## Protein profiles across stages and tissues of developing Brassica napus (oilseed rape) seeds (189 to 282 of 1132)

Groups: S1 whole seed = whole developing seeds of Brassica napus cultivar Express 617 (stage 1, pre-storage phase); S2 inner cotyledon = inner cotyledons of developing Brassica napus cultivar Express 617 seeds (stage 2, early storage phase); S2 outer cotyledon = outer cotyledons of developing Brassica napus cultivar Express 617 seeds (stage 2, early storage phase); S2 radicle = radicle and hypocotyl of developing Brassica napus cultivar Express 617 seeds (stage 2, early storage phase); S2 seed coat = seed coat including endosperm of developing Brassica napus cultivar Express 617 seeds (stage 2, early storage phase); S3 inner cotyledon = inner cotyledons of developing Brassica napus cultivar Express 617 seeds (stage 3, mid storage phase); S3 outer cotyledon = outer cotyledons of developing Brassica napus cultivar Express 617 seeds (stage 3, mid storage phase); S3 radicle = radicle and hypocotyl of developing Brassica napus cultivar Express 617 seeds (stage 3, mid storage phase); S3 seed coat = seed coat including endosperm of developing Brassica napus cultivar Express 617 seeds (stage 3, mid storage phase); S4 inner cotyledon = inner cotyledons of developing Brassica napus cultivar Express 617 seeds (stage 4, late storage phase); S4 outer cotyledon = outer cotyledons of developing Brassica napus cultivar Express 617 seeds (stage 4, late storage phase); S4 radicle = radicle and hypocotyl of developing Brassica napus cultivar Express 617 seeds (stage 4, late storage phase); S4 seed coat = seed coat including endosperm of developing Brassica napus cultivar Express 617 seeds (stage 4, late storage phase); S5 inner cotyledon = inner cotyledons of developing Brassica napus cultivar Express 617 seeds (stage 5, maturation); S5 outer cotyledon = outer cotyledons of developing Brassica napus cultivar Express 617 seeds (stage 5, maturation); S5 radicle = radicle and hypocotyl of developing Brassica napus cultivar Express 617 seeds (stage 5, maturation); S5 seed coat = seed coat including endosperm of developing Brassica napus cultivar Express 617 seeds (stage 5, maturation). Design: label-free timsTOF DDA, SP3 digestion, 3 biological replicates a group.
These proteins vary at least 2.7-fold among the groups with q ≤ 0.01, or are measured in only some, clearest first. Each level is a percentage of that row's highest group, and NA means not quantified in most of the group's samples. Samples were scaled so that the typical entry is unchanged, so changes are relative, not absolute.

gene_or_accession	name	S1 whole seed	S2 inner cotyledon	S2 outer cotyledon	S2 radicle	S2 seed coat	S3 inner cotyledon	S3 outer cotyledon	S3 radicle	S3 seed coat	S4 inner cotyledon	S4 outer cotyledon	S4 radicle	S4 seed coat	S5 inner cotyledon	S5 outer cotyledon	S5 radicle	S5 seed coat
C03p90390.1_BnaDAR	XP_013724788.1 myrosinase-binding protein 2-like	26	NA	NA	NA	23	NA	NA	NA	17	6	12	NA	6	96	100	76	71
C03p40750.1_BnaDAR	XP_013747444.1 two-component response regulator ARR22-like	35	NA	NA	NA	60	NA	4	NA	66	4	8	NA	100	NA	NA	NA	NA
A06p17760.1_BnaDAR	NP_564147.1 DPP6 N-terminal domain-like protein	65	18	10	15	77	23	17	28	74	33	34	34	94	34	19	30	100
A03p17070.1_BnaDAR	XP_022571603.1 trans-cinnamate 4-monooxygenase	26	8	11	26	35	25	23	36	39	19	24	34	58	52	79	24	100
A03p33050.1_BnaDAR	XP_009134697.1 stearoyl-[acyl-carrier-protein] 9-desaturase 5, chloroplastic isoform X2	21	73	63	43	23	90	83	68	29	100	82	82	25	40	19	21	11
A01p15150.1_BnaDAR	NP_001302548.1 long chain acyl-CoA synthetase 4	94	92	93	93	75	100	90	97	84	89	94	96	81	17	11	15	34
C03p24770.1_BnaDAR	XP_013723918.1 acetyl-coenzyme A carboxylase carboxyl transferase subunit alpha, chloroplastic-like isoform X1	16	100	81	73	25	75	85	63	25	66	83	64	26	NA	NA	NA	NA
A02p17730.1_BnaDAR	XP_013691557.1 patellin-1-like	29	72	62	41	86	91	65	33	76	85	100	29	7	NA	NA	NA	9
C05p48100.1_BnaDAR	XP_013685975.1 DNA-directed RNA polymerases IV and V subunit 2-like	37	74	88	100	19	65	65	82	7	39	20	25	9	NA	NA	NA	NA
A08p13070.1_BnaDAR	No Annotation	37	93	100	57	24	71	57	44	33	20	19	9	9	9	8	14	7
C01p41670.1_BnaDAR	XP_013641965.1 vicilin-like seed storage protein At3g22640	NA	NA	NA	NA	NA	NA	NA	NA	NA	NA	NA	NA	6	87	99	88	100
C05p11250.1_BnaDAR	XP_013747932.1 protein CLMP1-like	35	100	89	78	12	82	67	60	23	13	18	12	12	11	NA	NA	9
C09p47970.1_BnaDAR	XP_013609679.1 myrosinase-binding protein 2-like	NA	NA	NA	NA	NA	2	6	7	NA	50	45	34	NA	100	93	53	27
A05p36920.1_BnaDAR		26	66	73	100	9	42	43	46	8	13	7	6	13	NA	NA	NA	NA
A06p23290.1_BnaDAR		42	87	77	74	54	76	85	81	58	94	100	73	51	NA	11	NA	10
C03p62630.1_BnaDAR	XP_013643277.1 beta-galactosidase 6-like	6	NA	NA	NA	6	7	3	4	12	9	10	8	31	17	16	11	100
A09p13230.1_BnaDAR		49	100	97	78	49	71	72	56	35	51	57	29	38	NA	NA	NA	6
A06p36800.1_BnaDAR	XP_009151140.1 DEAD-box ATP-dependent RNA helicase 3, chloroplastic	29	83	100	48	7	38	42	NA	NA	NA	NA	NA	4	NA	NA	NA	NA
A09p36750.1_BnaDAR	XP_013659666.1 oil body-associated protein 2C	NA	NA	NA	NA	NA	6	6	34	NA	57	55	88	NA	100	93	80	88
A01p02460.1_BnaDAR	XP_022576066.1 beta-galactosidase 3	NA	NA	NA	6	NA	19	30	41	NA	70	63	49	NA	100	71	9	37
A05p40810.1_BnaDAR	XP_009147075.2 calcium-transporting ATPase 4, endoplasmic reticulum-type	100	41	50	50	89	42	41	46	79	33	37	20	70	NA	16	5	50
A05p25820.1_BnaDAR	XP_009145251.1 ATP sulfurylase 1, chloroplastic isoform X2	72	69	79	69	80	66	68	72	78	100	87	71	81	NA	NA	11	49
C07p30810.1_BnaDAR	XP_013706874.1 light-harvesting complex-like protein 3 isotype 2, chloroplastic	9	98	100	79	13	71	71	88	9	60	84	61	9	NA	NA	NA	NA
A05p09380.1_BnaDAR	XP_013748431.1 1,4-alpha-glucan-branching enzyme 2-1, chloroplastic/amyloplastic	72	45	51	58	100	49	48	59	86	29	31	38	76	8	10	12	12
C05p02620.1_BnaDAR	XP_013584320.1 probable methyltransferase PMT8	94	12	12	8	90	12	6	7	100	11	11	NA	67	NA	NA	NA	NA
A03p17440.1_BnaDAR		31	89	77	73	44	85	84	81	49	100	90	87	34	35	46	21	10
C08p41490.1_BnaDAR	XP_013603859.1 late embryogenesis abundant protein	15	NA	NA	NA	NA	21	14	24	NA	58	41	66	7	100	80	68	56
C06p37990.1_BnaDAR	XP_013592240.1 lipoxygenase 2, chloroplastic-like	100	4	4	4	62	NA	NA	7	56	NA	NA	NA	31	NA	NA	NA	NA
C09p02050.1_BnaDAR	XP_013736192.2 translocase of chloroplast 159, chloroplastic	42	97	100	85	44	87	79	67	46	33	51	19	29	6	12	16	10
A08p31650.1_BnaDAR	XP_009110491.1 methyl-CpG-binding domain-containing protein 10 isoform X2	21	62	66	31	13	55	58	33	20	52	61	29	17	100	61	43	60
C01p03770.1_BnaDAR		6	12	17	12	19	18	12	14	23	9	8	10	24	57	100	41	90
A07p13480.1_BnaDAR		87	12	11	6	100	NA	6	7	94	NA	NA	NA	89	NA	NA	NA	NA
A03p32480.1_BnaDAR	XP_009134604.2 putative pentatricopeptide repeat-containing protein At3g01580	NA	9	10	23	NA	41	30	33	8	59	55	68	22	100	71	57	54
A01p00720.1_BnaDAR	XP_009127742.1 inositol-3-phosphate synthase	100	75	80	74	46	87	76	59	28	72	59	12	17	9	NA	NA	NA
C06p29710.1_BnaDAR	XP_013702437.1 nudix hydrolase 3-like isoform X1	19	32	31	29	26	49	50	40	28	72	67	66	44	100	95	67	73
A02p39140.1_BnaDAR	NP_001302768.1 myrosinase-like precursor	NA	19	18	25	NA	58	59	63	NA	78	78	93	21	97	93	100	51
A08p03640.1_BnaDAR	XP_033133708.1 prostaglandin reductase-3	69	20	29	50	79	58	65	78	93	86	93	98	100	16	9	18	62
A04p15670.1_BnaDAR		68	39	37	54	86	42	49	56	74	38	34	48	100	12	16	14	29
A06p20380.1_BnaDAR		5	11	NA	NA	NA	11	23	18	NA	22	21	26	NA	95	100	76	70
A10p18350.1_BnaDAR	XP_009120655.1 protein ADP-ribosyltransferase PARP3	NA	NA	NA	8	NA	NA	NA	27	NA	33	8	65	6	98	100	99	90
C08p09890.1_BnaDAR	XP_013602140.1 uncharacterized WD repeat-containing protein C2A9.03-like	57	100	82	55	69	75	74	36	63	46	56	12	67	11	NA	NA	NA
A03p31010.1_BnaDAR	XP_013735381.1 glutathione S-transferase F3-like	NA	6	NA	NA	5	NA	NA	NA	NA	NA	NA	NA	5	31	67	40	100
C04p56650.1_BnaDAR	XP_013720442.1 protein STRICTOSIDINE SYNTHASE-LIKE 9-like	18	NA	NA	NA	13	NA	NA	NA	9	7	NA	30	16	100	70	81	80
A09p08720.1_BnaDAR	XP_013661280.1 beta-D-xylosidase 4	31	47	51	49	26	66	53	55	23	80	79	69	15	100	90	93	23
A01p25340.1_BnaDAR	AJF23151.1 SH11 acetohydroxyacid synthase	40	97	72	86	30	100	83	85	21	57	72	54	19	NA	NA	12	NA
A07p29170.1_BnaDAR	XP_009104738.1 betaine aldehyde dehydrogenase 1, chloroplastic	67	20	19	23	77	12	17	23	79	34	36	51	100	81	78	73	55
A03p28820.1_BnaDAR	XP_013732850.1 11-beta-hydroxysteroid dehydrogenase-like 5	NA	NA	NA	NA	NA	6	NA	8	NA	38	35	48	NA	100	79	59	68
C03p55640.1_BnaDAR	XP_013628135.1 12-oxophytodienoate reductase 3	90	NA	NA	8	100	NA	9	NA	86	10	12	NA	90	NA	NA	NA	NA
C02p03570.1_BnaDAR	XP_013675757.1 alpha-galactosidase 1	47	19	7	17	51	36	33	22	45	72	63	34	41	100	62	21	27
A04p15110.1_BnaDAR	XP_009140134.1 protein HLB1	86	78	74	73	100	82	91	69	76	41	59	48	86	12	22	10	20
A01p25180.1_BnaDAR		30	100	96	87	27	79	65	51	19	17	25	22	26	12	11	29	18
A04p06350.1_BnaDAR		19	43	44	39	7	34	30	24	7	18	18	15	NA	91	100	99	57
A09p64660.1_BnaDAR	XP_013716410.1 alpha-glucan water dikinase 1, chloroplastic	95	12	8	23	99	4	8	11	100	5	5	NA	55	NA	7	NA	8
A05p03730.1_BnaDAR	XP_013717517.1 biotin synthase, mitochondrial-like	28	100	96	82	18	81	78	70	21	63	54	15	12	NA	NA	NA	NA
A01p14100.1_BnaDAR	XP_013738007.1 leucoanthocyanidin dioxygenase	37	NA	NA	NA	52	NA	NA	5	71	NA	6	NA	100	NA	NA	NA	NA
C06p31450.1_BnaDAR	XP_013681367.1 alcohol dehydrogenase class-P	14	12	10	19	13	13	12	19	16	22	26	48	19	87	100	92	99
A06p11290.1_BnaDAR	XP_009148915.1 protein TSS isoform X1	NA	100	81	37	7	79	67	NA	6	NA	NA	NA	9	NA	NA	NA	NA
A03p23020.1_BnaDAR	XP_009133464.2 cytochrome P450 98A3	5	34	32	45	29	55	43	59	24	71	51	69	68	61	87	19	100
C03p79950.1_BnaDAR	No Annotation	10	44	45	50	NA	47	44	51	19	100	84	68	8	52	98	52	32
A09p47930.1_BnaDAR	XP_013708492.1 probable cysteine protease RD19D	NA	47	46	62	9	52	54	62	16	76	94	100	26	65	97	69	69
A09p53150.1_BnaDAR		83	NA	NA	NA	94	NA	NA	6	93	NA	NA	NA	100	10	18	NA	NA
BNapus_Darmor_BZH_scaffold_114p00030.1_B	XP_009124020.1 REF/SRPP-like protein At3g05500	7	94	99	89	49	88	91	100	59	56	61	52	46	NA	NA	NA	NA
A06p46030.1_BnaDAR	XP_009101527.2 DNA replication licensing factor MCM3	48	95	100	77	12	68	70	65	11	7	11	NA	NA	NA	NA	NA	NA
C05p49830.1_BnaDAR	XP_013586356.1 jacalin-related lectin 35	100	NA	4	NA	93	NA	NA	NA	79	NA	NA	NA	66	NA	NA	NA	11
C04p39920.1_BnaDAR	XP_013634725.1 embryonic protein DC-8	6	NA	NA	NA	NA	NA	NA	NA	NA	15	16	23	6	100	89	62	76
C07p25500.1_BnaDAR		77	10	6	23	69	13	19	33	56	37	9	65	56	64	88	100	80
A02p02260.1_BnaDAR	XP_009125955.2 chalcone synthase 3	75	4	6	NA	81	30	17	NA	88	17	25	NA	100	NA	NA	NA	18
C03p90380.1_BnaDAR	XP_013724781.1 myrosinase-binding protein 2-like	NA	NA	NA	NA	8	NA	NA	NA	5	7	8	NA	6	100	84	60	9
A06p16940.1_BnaDAR	XP_009149574.1 pyrophosphate--fructose 6-phosphate 1-phosphotransferase subunit alpha 1	64	81	90	81	68	79	80	79	53	86	95	100	46	NA	11	52	46
A10p07200.1_BnaDAR	XP_009124429.2 DNA replication licensing factor MCM2	30	71	100	57	19	50	48	26	12	NA	NA	NA	5	NA	NA	NA	NA
C07p27530.1_BnaDAR	XP_013686942.1 DNA replication licensing factor MCM6 isoform X1	25	93	100	54	9	66	58	26	8	NA	NA	NA	NA	NA	NA	NA	NA
A08p24700.1_BnaDAR	XP_009109617.1 pyruvate dehydrogenase E1 component subunit beta-2, chloroplastic isoform X2	27	77	79	76	36	88	82	82	34	100	81	68	27	13	25	11	21
A10p24630.1_BnaDAR	XP_009121741.1 putative elongation factor TypA-like SVR3, chloroplastic	27	93	100	59	22	54	57	8	7	10	NA	NA	NA	NA	NA	NA	NA
A03p15730.1_BnaDAR	XP_033144079.1 low-temperature-induced 65 kDa protein-like isoform X2	NA	NA	NA	NA	NA	NA	NA	NA	NA	NA	NA	7	NA	97	86	100	96
A01p39470.1_BnaDAR	XP_009117083.1 GDSL esterase/lipase At3g14220	NA	12	17	42	NA	32	30	41	NA	59	75	67	11	95	89	100	56
C07p34310.1_BnaDAR	XP_013598451.1 heat shock protein 83-like	39	94	100	71	37	80	75	55	26	50	47	28	21	31	19	30	29
C03p63160.1_BnaDAR	XP_013629533.1 ribonuclease J	17	55	100	58	6	49	44	14	5	23	14	9	14	11	NA	NA	8
C02p01620.1_BnaDAR	XP_013673143.1 signal recognition particle 54 kDa protein, chloroplastic-like	9	89	100	58	15	69	75	29	8	19	NA	NA	9	NA	NA	NA	NA
C01p23290.1_BnaDAR		11	25	22	30	7	54	39	57	14	56	62	74	27	100	82	74	44
A05p44390.1_BnaDAR		37	11	11	11	10	11	12	30	16	40	21	52	16	48	48	100	39
A06p06440.1_BnaDAR	XP_013640972.1 cell division cycle 5-like protein isoform X2	69	83	100	98	55	90	80	62	55	26	26	9	9	12	22	15	19
A01p08930.1_BnaDAR	XP_009129019.1 altered inheritance of mitochondria protein 21 isoform X1	29	100	87	75	23	65	73	45	31	44	43	24	19	15	19	35	17
A09p58210.1_BnaDAR	AAQ74768.1 dehydrin	14	NA	NA	NA	NA	NA	9	27	NA	51	46	58	13	100	90	83	73
A05p04270.1_BnaDAR	XP_013692344.1 methylenetetrahydrofolate reductase 2-like	74	8	11	14	95	11	12	13	100	8	12	19	92	NA	19	6	29
A03p30640.1_BnaDAR		100	17	22	17	82	30	12	13	100	18	8	9	72	11	NA	9	42
A08p21280.1_BnaDAR	XP_009109224.1 oleosin 18.5 kDa	15	24	23	31	15	35	39	33	18	55	56	67	26	100	87	61	60
A04p24650.1_BnaDAR		NA	NA	NA	NA	NA	NA	NA	15	NA	60	61	47	8	96	100	71	81
A07p27190.1_BnaDAR		99	33	25	37	100	27	28	26	82	18	21	10	88	NA	NA	NA	22
C09p06460.1_BnaDAR		100	5	NA	NA	32	19	NA	23	5	6	NA	19	NA	NA	NA	48	15
A05p17780.1_BnaDAR		6	NA	NA	6	6	NA	NA	7	NA	NA	NA	44	NA	NA	NA	100	41
A01p07270.1_BnaDAR	XP_009127424.1 leucine aminopeptidase 2, chloroplastic	62	79	100	66	65	74	77	50	59	87	54	37	64	27	27	8	39
A09p07310.1_BnaDAR	XP_009112092.1 quinone oxidoreductase 1	42	9	14	21	32	19	23	31	29	47	27	43	35	100	97	77	83
A08p31800.1_BnaDAR	XP_013657408.1 dynamin-related protein 1C	88	47	36	42	87	40	26	32	100	19	24	15	87	NA	NA	10	21
C04p57250.1_BnaDAR	XP_013636872.1 alpha-L-fucosidase 1	30	NA	NA	NA	37	NA	NA	NA	45	NA	9	11	64	25	23	22	100